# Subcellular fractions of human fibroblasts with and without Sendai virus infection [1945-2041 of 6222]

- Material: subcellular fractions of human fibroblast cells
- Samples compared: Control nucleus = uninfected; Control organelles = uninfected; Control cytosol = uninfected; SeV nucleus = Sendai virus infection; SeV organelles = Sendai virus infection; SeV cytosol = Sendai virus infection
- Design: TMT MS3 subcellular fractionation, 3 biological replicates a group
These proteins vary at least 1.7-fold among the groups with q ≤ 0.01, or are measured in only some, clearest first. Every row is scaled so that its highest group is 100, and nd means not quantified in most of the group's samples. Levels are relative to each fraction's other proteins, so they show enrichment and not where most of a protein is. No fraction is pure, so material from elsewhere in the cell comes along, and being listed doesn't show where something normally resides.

- DHCR24, Delta(24)-sterol reductase [Q15392]; Control nucleus = 74, Control organelles = 100, Control cytosol = 19, SeV nucleus = 68, SeV organelles = 88, SeV cytosol = 20
- CD46, Membrane cofactor protein [P15529]; Control nucleus = 54, Control organelles = 100, Control cytosol = 17, SeV nucleus = 47, SeV organelles = 94, SeV cytosol = 16
- ACTR10, Actin-related protein 10 [Q9NZ32]; Control nucleus = 26, Control organelles = 37, Control cytosol = 99, SeV nucleus = 24, SeV organelles = 40, SeV cytosol = 100
- SMARCD1, SWI/SNF-related matrix-associated actin-dependent regulator of chromatin subfamily D member 1 [Q96GM5]; Control nucleus = 100, Control organelles = 28, Control cytosol = 13, SeV nucleus = 95, SeV organelles = 16, SeV cytosol = 11
- PSMB10, Proteasome subunit beta type-10 [P40306]; Control nucleus = 25, Control organelles = 17, Control cytosol = 99, SeV nucleus = 29, SeV organelles = 18, SeV cytosol = 100
- RBM6, RNA-binding protein 6 [P78332]; Control nucleus = 100, Control organelles = 21, Control cytosol = 29, SeV nucleus = 97, SeV organelles = 23, SeV cytosol = 27
- EURL, Protein EURL homolog [Q9NYK6]; Control nucleus = 14, Control organelles = 23, Control cytosol = 61, SeV nucleus = 17, SeV organelles = 35, SeV cytosol = 100
- NCEH1, Neutral cholesterol ester hydrolase 1 [Q6PIU2]; Control nucleus = 83, Control organelles = 89, Control cytosol = 22, SeV nucleus = 100, SeV organelles = 95, SeV cytosol = 22
- WDR47, WD repeat-containing protein 47 [O94967]; Control nucleus = 14, Control organelles = 16, Control cytosol = 100, SeV nucleus = 17, SeV organelles = 22, SeV cytosol = 98
- TASOR, Protein TASOR [Q9UK61]; Control nucleus = 98, Control organelles = 27, Control cytosol = 25, SeV nucleus = 100, SeV organelles = 24, SeV cytosol = 22
- PSMC2, 26S proteasome regulatory subunit 7 [P35998]; Control nucleus = 27, Control organelles = 25, Control cytosol = 95, SeV nucleus = 26, SeV organelles = 24, SeV cytosol = 100
- GNPAT, Dihydroxyacetone phosphate acyltransferase [O15228]; Control nucleus = 68, Control organelles = 100, Control cytosol = 18, SeV nucleus = 68, SeV organelles = 87, SeV cytosol = 19
- WIPI1, WD repeat domain phosphoinositide-interacting protein 1 [Q5MNZ9]; Control nucleus = 18, Control organelles = 32, Control cytosol = 100, SeV nucleus = 17, SeV organelles = 32, SeV cytosol = 100
- C19orf47, Uncharacterized protein C19orf47 [Q8N9M1]; Control nucleus = 89, Control organelles = 23, Control cytosol = 17, SeV nucleus = 100, SeV organelles = 16, SeV cytosol = 14
- PPM1F, Protein phosphatase 1F [P49593]; Control nucleus = 13, Control organelles = 16, Control cytosol = 94, SeV nucleus = 14, SeV organelles = 15, SeV cytosol = 100
- TEX264, Testis-expressed protein 264 [Q9Y6I9]; Control nucleus = 77, Control organelles = 100, Control cytosol = 19, SeV nucleus = 75, SeV organelles = 94, SeV cytosol = 21
- LNPK, Endoplasmic reticulum junction formation protein lunapark [Q9C0E8]; Control nucleus = 59, Control organelles = 99, Control cytosol = 20, SeV nucleus = 55, SeV organelles = 100, SeV cytosol = 19
- POLR1F, DNA-directed RNA polymerase I subunit RPA43 [Q3B726]; Control nucleus = 83, Control organelles = 19, Control cytosol = 35, SeV nucleus = 100, SeV organelles = 17, SeV cytosol = 34
- RPA1, Replication protein A 70 kDa DNA-binding subunit [P27694]; Control nucleus = 81, Control organelles = 24, Control cytosol = 88, SeV nucleus = 71, SeV organelles = 24, SeV cytosol = 100
- MFAP1, Microfibrillar-associated protein 1 [P55081]; Control nucleus = 91, Control organelles = 19, Control cytosol = 21, SeV nucleus = 100, SeV organelles = 20, SeV cytosol = 18
- SMNDC1, Survival of motor neuron-related-splicing factor 30 [O75940]; Control nucleus = 88, Control organelles = 20, Control cytosol = 44, SeV nucleus = 100, SeV organelles = 17, SeV cytosol = 44
- CALCOCO1, Calcium-binding and coiled-coil domain-containing protein 1 [Q9P1Z2]; Control nucleus = 11, Control organelles = 18, Control cytosol = 100, SeV nucleus = 13, SeV organelles = 21, SeV cytosol = 79
- NSD3, Histone-lysine N-methyltransferase NSD3 [Q9BZ95]; Control nucleus = 97, Control organelles = 25, Control cytosol = 18, SeV nucleus = 100, SeV organelles = 22, SeV cytosol = 18
- PUF60, Poly(U)-binding-splicing factor PUF60 [Q9UHX1]; Control nucleus = 95, Control organelles = 28, Control cytosol = 46, SeV nucleus = 100, SeV organelles = 21, SeV cytosol = 46
- TOR1AIP2, Torsin-1A-interacting protein 2 [Q8NFQ8]; Control nucleus = 72, Control organelles = 100, Control cytosol = 18, SeV nucleus = 75, SeV organelles = 99, SeV cytosol = 16
- COL3A1, Collagen alpha-1(III) chain [P02461]; Control nucleus = 76, Control organelles = 100, Control cytosol = 16, SeV nucleus = 68, SeV organelles = 83, SeV cytosol = 16
- RRP1, Ribosomal RNA processing protein 1 homolog A [P56182]; Control nucleus = 82, Control organelles = 19, Control cytosol = 17, SeV nucleus = 100, SeV organelles = 16, SeV cytosol = 16
- ERGIC3, Endoplasmic reticulum-Golgi intermediate compartment protein 3 [Q9Y282]; Control nucleus = 49, Control organelles = 97, Control cytosol = 23, SeV nucleus = 46, SeV organelles = 100, SeV cytosol = 22
- ZNF330, Zinc finger protein 330 [Q9Y3S2]; Control nucleus = 15, Control organelles = 14, Control cytosol = 97, SeV nucleus = 15, SeV organelles = 16, SeV cytosol = 100
- GSTCD, Glutathione S-transferase C-terminal domain-containing protein [Q8NEC7]; Control nucleus = 15, Control organelles = 26, Control cytosol = 93, SeV nucleus = 15, SeV organelles = 24, SeV cytosol = 100
- TEAD1, Transcriptional enhancer factor TEF-1 [P28347]; Control nucleus = 100, Control organelles = 18, Control cytosol = 15, SeV nucleus = 100, SeV organelles = 15, SeV cytosol = 18
- UBFD1, Ubiquitin domain-containing protein UBFD1 [O14562]; Control nucleus = 25, Control organelles = 24, Control cytosol = 99, SeV nucleus = 26, SeV organelles = 24, SeV cytosol = 100
- EIF6, Eukaryotic translation initiation factor 6 [P56537]; Control nucleus = 28, Control organelles = 19, Control cytosol = 93, SeV nucleus = 28, SeV organelles = 20, SeV cytosol = 100
- CHD8, Chromodomain-helicase-DNA-binding protein 8 [Q9HCK8]; Control nucleus = 96, Control organelles = 24, Control cytosol = 27, SeV nucleus = 100, SeV organelles = 20, SeV cytosol = 24
- TCEAL4, Transcription elongation factor A protein-like 4 [Q96EI5]; Control nucleus = 53, Control organelles = 15, Control cytosol = 89, SeV nucleus = 46, SeV organelles = 13, SeV cytosol = 100
- TSC1, Hamartin [Q92574]; Control nucleus = 20, Control organelles = 45, Control cytosol = 100, SeV nucleus = 22, SeV organelles = 50, SeV cytosol = 93
- PHGDH, D-3-phosphoglycerate dehydrogenase [O43175]; Control nucleus = 22, Control organelles = 29, Control cytosol = 100, SeV nucleus = 25, SeV organelles = 35, SeV cytosol = 90
- MAD1L1, Mitotic spindle assembly checkpoint protein MAD1 [Q9Y6D9]; Control nucleus = 100, Control organelles = 25, Control cytosol = 36, SeV nucleus = 92, SeV organelles = 23, SeV cytosol = 38
- SEC31A, Protein transport protein Sec31A [O94979]; Control nucleus = 24, Control organelles = 45, Control cytosol = 92, SeV nucleus = 26, SeV organelles = 43, SeV cytosol = 100
- THADA, tRNA (32-2'-O)-methyltransferase regulator THADA [Q6YHU6]; Control nucleus = 19, Control organelles = 27, Control cytosol = 92, SeV nucleus = 19, SeV organelles = 36, SeV cytosol = 100
- DDX46, Probable ATP-dependent RNA helicase DDX46 [Q7L014]; Control nucleus = 100, Control organelles = 27, Control cytosol = 31, SeV nucleus = 99, SeV organelles = 23, SeV cytosol = 33
- ADO, 2-aminoethanethiol dioxygenase [Q96SZ5]; Control nucleus = 17, Control organelles = 25, Control cytosol = 100, SeV nucleus = 17, SeV organelles = 26, SeV cytosol = 88
- PHIP, PH-interacting protein [Q8WWQ0]; Control nucleus = 98, Control organelles = 28, Control cytosol = 19, SeV nucleus = 100, SeV organelles = 27, SeV cytosol = 18
- ILVBL, 2-hydroxyacyl-CoA lyase 2 [A1L0T0]; Control nucleus = 66, Control organelles = 100, Control cytosol = 26, SeV nucleus = 70, SeV organelles = 99, SeV cytosol = 25
- MED13, Mediator of RNA polymerase II transcription subunit 13 [Q9UHV7]; Control nucleus = 87, Control organelles = 22, Control cytosol = 22, SeV nucleus = 100, SeV organelles = 20, SeV cytosol = 19
- TMSB10, Thymosin beta-10 [P63313]; Control nucleus = 12, Control organelles = 13, Control cytosol = 100, SeV nucleus = 13, SeV organelles = 16, SeV cytosol = 99
- SQOR, Sulfide:quinone oxidoreductase, mitochondrial [Q9Y6N5]; Control nucleus = 67, Control organelles = 83, Control cytosol = 22, SeV nucleus = 75, SeV organelles = 100, SeV cytosol = 23
- XPO5, Exportin-5 [Q9HAV4]; Control nucleus = 82, Control organelles = 21, Control cytosol = 93, SeV nucleus = 82, SeV organelles = 21, SeV cytosol = 100
- IPO9, Importin-9 [Q96P70]; Control nucleus = 17, Control organelles = 30, Control cytosol = 100, SeV nucleus = 19, SeV organelles = 39, SeV cytosol = 91
- BOD1, Biorientation of chromosomes in cell division protein 1 [Q96IK1]; Control nucleus = 24, Control organelles = 18, Control cytosol = 98, SeV nucleus = 23, SeV organelles = 16, SeV cytosol = 100
- ADAMTS4, A disintegrin and metalloproteinase with thrombospondin motifs 4 [O75173]; Control nucleus = 13, Control organelles = 45, Control cytosol = 20, SeV nucleus = 26, SeV organelles = 100, SeV cytosol = 33
- CPSF2, Cleavage and polyadenylation specificity factor subunit 2 [Q9P2I0]; Control nucleus = 99, Control organelles = 26, Control cytosol = 43, SeV nucleus = 100, SeV organelles = 20, SeV cytosol = 43
- ATP6V1B2, V-type proton ATPase subunit B, brain isoform [P21281]; Control nucleus = 20, Control organelles = 33, Control cytosol = 97, SeV nucleus = 21, SeV organelles = 35, SeV cytosol = 100
- HDAC3, Histone deacetylase 3 [O15379]; Control nucleus = 100, Control organelles = 20, Control cytosol = 25, SeV nucleus = 90, SeV organelles = 18, SeV cytosol = 26
- AVEN, Cell death regulator Aven [Q9NQS1]; Control nucleus = 14, Control organelles = 22, Control cytosol = 100, SeV nucleus = 15, SeV organelles = 44, SeV cytosol = 69
- CSNK2A1, Casein kinase II subunit alpha [P68400]; Control nucleus = 59, Control organelles = 23, Control cytosol = 92, SeV nucleus = 62, SeV organelles = 27, SeV cytosol = 100
- ATP5PO, ATP synthase peripheral stalk subunit OSCP, mitochondrial [P48047]; Control nucleus = 74, Control organelles = 100, Control cytosol = 19, SeV nucleus = 73, SeV organelles = 92, SeV cytosol = 19
- ABHD6, Monoacylglycerol lipase ABHD6 [Q9BV23]; Control nucleus = 100, Control organelles = 98, Control cytosol = 15, SeV nucleus = 91, SeV organelles = 97, SeV cytosol = 15
- PDCD6, Programmed cell death protein 6 [O75340]; Control nucleus = 16, Control organelles = 29, Control cytosol = 97, SeV nucleus = 19, SeV organelles = 27, SeV cytosol = 100
- NDUFB6, NADH dehydrogenase [ubiquinone] 1 beta subcomplex subunit 6 [O95139]; Control nucleus = 59, Control organelles = 100, Control cytosol = 11, SeV nucleus = 62, SeV organelles = 92, SeV cytosol = 10
- SLC38A1, Sodium-coupled neutral amino acid symporter 1 [Q9H2H9]; Control nucleus = 41, Control organelles = 100, Control cytosol = 15, SeV nucleus = 35, SeV organelles = 81, SeV cytosol = 11
- UBE2M, NEDD8-conjugating enzyme Ubc12 [P61081]; Control nucleus = 27, Control organelles = 21, Control cytosol = 96, SeV nucleus = 22, SeV organelles = 25, SeV cytosol = 100
- SP1, Transcription factor Sp1 [P08047]; Control nucleus = 100, Control organelles = 13, Control cytosol = 18, SeV nucleus = 88, SeV organelles = 12, SeV cytosol = 13
- UBL4A, Ubiquitin-like protein 4A [P11441]; Control nucleus = 38, Control organelles = 20, Control cytosol = 100, SeV nucleus = 39, SeV organelles = 21, SeV cytosol = 100
- MTRES1, Mitochondrial transcription rescue factor 1 [Q9P0P8]; Control nucleus = 70, Control organelles = 100, Control cytosol = 17, SeV nucleus = 61, SeV organelles = 92, SeV cytosol = 17
- RABGEF1, Rab5 GDP/GTP exchange factor [Q9UJ41]; Control nucleus = 22, Control organelles = 49, Control cytosol = 98, SeV nucleus = 22, SeV organelles = 50, SeV cytosol = 100
- TRIM24, Transcription intermediary factor 1-alpha [O15164]; Control nucleus = 91, Control organelles = 21, Control cytosol = 28, SeV nucleus = 100, SeV organelles = 21, SeV cytosol = 26
- EHMT1, Histone-lysine N-methyltransferase EHMT1 [Q9H9B1]; Control nucleus = 100, Control organelles = 17, Control cytosol = 21, SeV nucleus = 100, SeV organelles = 18, SeV cytosol = 18
- DDX42, ATP-dependent RNA helicase DDX42 [Q86XP3]; Control nucleus = 100, Control organelles = 22, Control cytosol = 39, SeV nucleus = 93, SeV organelles = 22, SeV cytosol = 39
- LARP7, La-related protein 7 [Q4G0J3]; Control nucleus = 100, Control organelles = 21, Control cytosol = 53, SeV nucleus = 98, SeV organelles = 17, SeV cytosol = 49
- WWC2, Protein WWC2 [Q6AWC2]; Control nucleus = 16, Control organelles = 25, Control cytosol = 96, SeV nucleus = 16, SeV organelles = 27, SeV cytosol = 100
- CHEK2, Serine/threonine-protein kinase Chk2 [O96017]; Control nucleus = 36, Control organelles = 21, Control cytosol = 86, SeV nucleus = 32, SeV organelles = 20, SeV cytosol = 100
- CRELD1, Protein disulfide isomerase CRELD1 [Q96HD1]; Control nucleus = 84, Control organelles = 95, Control cytosol = 14, SeV nucleus = 83, SeV organelles = 100, SeV cytosol = 13
- ATP2C1, Calcium-transporting ATPase type 2C member 1 [P98194]; Control nucleus = 40, Control organelles = 100, Control cytosol = 24, SeV nucleus = 43, SeV organelles = 99, SeV cytosol = 24
- JUND, Transcription factor JunD [P17535]; Control nucleus = 100, Control organelles = 15, Control cytosol = 12, SeV nucleus = 76, SeV organelles = 14, SeV cytosol = 12
- GTF2H1, General transcription factor IIH subunit 1 [P32780]; Control nucleus = 91, Control organelles = 26, Control cytosol = 14, SeV nucleus = 100, SeV organelles = 15, SeV cytosol = 12
- KIF22, Kinesin-like protein KIF22 [Q14807]; Control nucleus = 96, Control organelles = 26, Control cytosol = 24, SeV nucleus = 100, SeV organelles = 24, SeV cytosol = 22
- SEPTIN7, Septin-7 [Q16181]; Control nucleus = 100, Control organelles = 95, Control cytosol = 26, SeV nucleus = 98, SeV organelles = 98, SeV cytosol = 23
- NUP155, Nuclear pore complex protein Nup155 [O75694]; Control nucleus = 100, Control organelles = 31, Control cytosol = 29, SeV nucleus = 100, SeV organelles = 28, SeV cytosol = 25
- CPSF6, Cleavage and polyadenylation specificity factor subunit 6 [Q16630]; Control nucleus = 100, Control organelles = 26, Control cytosol = 24, SeV nucleus = 98, SeV organelles = 24, SeV cytosol = 22
- PTBP2, Polypyrimidine tract-binding protein 2 [Q9UKA9]; Control nucleus = 99, Control organelles = 23, Control cytosol = 17, SeV nucleus = 100, SeV organelles = 20, SeV cytosol = 15
- TDP1, Tyrosyl-DNA phosphodiesterase 1 [Q9NUW8]; Control nucleus = 67, Control organelles = 25, Control cytosol = 96, SeV nucleus = 62, SeV organelles = 23, SeV cytosol = 100
- CSK, Tyrosine-protein kinase CSK [P41240]; Control nucleus = 24, Control organelles = 30, Control cytosol = 100, SeV nucleus = 23, SeV organelles = 33, SeV cytosol = 100
- CANX, Calnexin [P27824]; Control nucleus = 62, Control organelles = 100, Control cytosol = 20, SeV nucleus = 65, SeV organelles = 92, SeV cytosol = 19
- SPCS2, Signal peptidase complex subunit 2 [Q15005]; Control nucleus = 95, Control organelles = 100, Control cytosol = 19, SeV nucleus = 93, SeV organelles = 87, SeV cytosol = 20
- STK38L, Serine/threonine-protein kinase 38-like [Q9Y2H1]; Control nucleus = 20, Control organelles = 34, Control cytosol = 85, SeV nucleus = 21, SeV organelles = 44, SeV cytosol = 100
- FUBP1, Far upstream element-binding protein 1 [Q96AE4]; Control nucleus = 94, Control organelles = 26, Control cytosol = 25, SeV nucleus = 100, SeV organelles = 24, SeV cytosol = 23
- MTMR14, Phosphatidylinositol-3,5-bisphosphate 3-phosphatase MTMR14 [Q8NCE2]; Control nucleus = 19, Control organelles = 35, Control cytosol = 95, SeV nucleus = 18, SeV organelles = 31, SeV cytosol = 100
- PLAA, Phospholipase A-2-activating protein [Q9Y263]; Control nucleus = 38, Control organelles = 27, Control cytosol = 100, SeV nucleus = 36, SeV organelles = 28, SeV cytosol = 98
- M, Matrix protein [P17748] from Sendai virus; Control nucleus = 7, Control organelles = 9, Control cytosol = 9, SeV nucleus = 47, SeV organelles = 100, SeV cytosol = 34
- COASY, Bifunctional coenzyme A synthase [Q13057]; Control nucleus = 21, Control organelles = 24, Control cytosol = 90, SeV nucleus = 22, SeV organelles = 27, SeV cytosol = 100
- KIF3A, Kinesin-like protein KIF3A [Q9Y496]; Control nucleus = 18, Control organelles = 25, Control cytosol = 100, SeV nucleus = 20, SeV organelles = 27, SeV cytosol = 92
- ZFP36L2, mRNA decay activator protein ZFP36L2 [P47974]; Control nucleus = 17, Control organelles = 31, Control cytosol = 55, SeV nucleus = 23, SeV organelles = 41, SeV cytosol = 100
- SIN3B, Paired amphipathic helix protein Sin3b [O75182]; Control nucleus = 92, Control organelles = 22, Control cytosol = 24, SeV nucleus = 100, SeV organelles = 18, SeV cytosol = 23
- GABPA, GA-binding protein alpha chain [Q06546]; Control nucleus = 89, Control organelles = 15, Control cytosol = 42, SeV nucleus = 100, SeV organelles = 15, SeV cytosol = 39
- NACA, Nascent polypeptide-associated complex subunit alpha, muscle-specific form [E9PAV3]; Control nucleus = 26, Control organelles = 46, Control cytosol = 100, SeV nucleus = 26, SeV organelles = 52, SeV cytosol = 99
- SS18, Protein SSXT [Q15532]; Control nucleus = 100, Control organelles = 16, Control cytosol = 81, SeV nucleus = 100, SeV organelles = 16, SeV cytosol = 70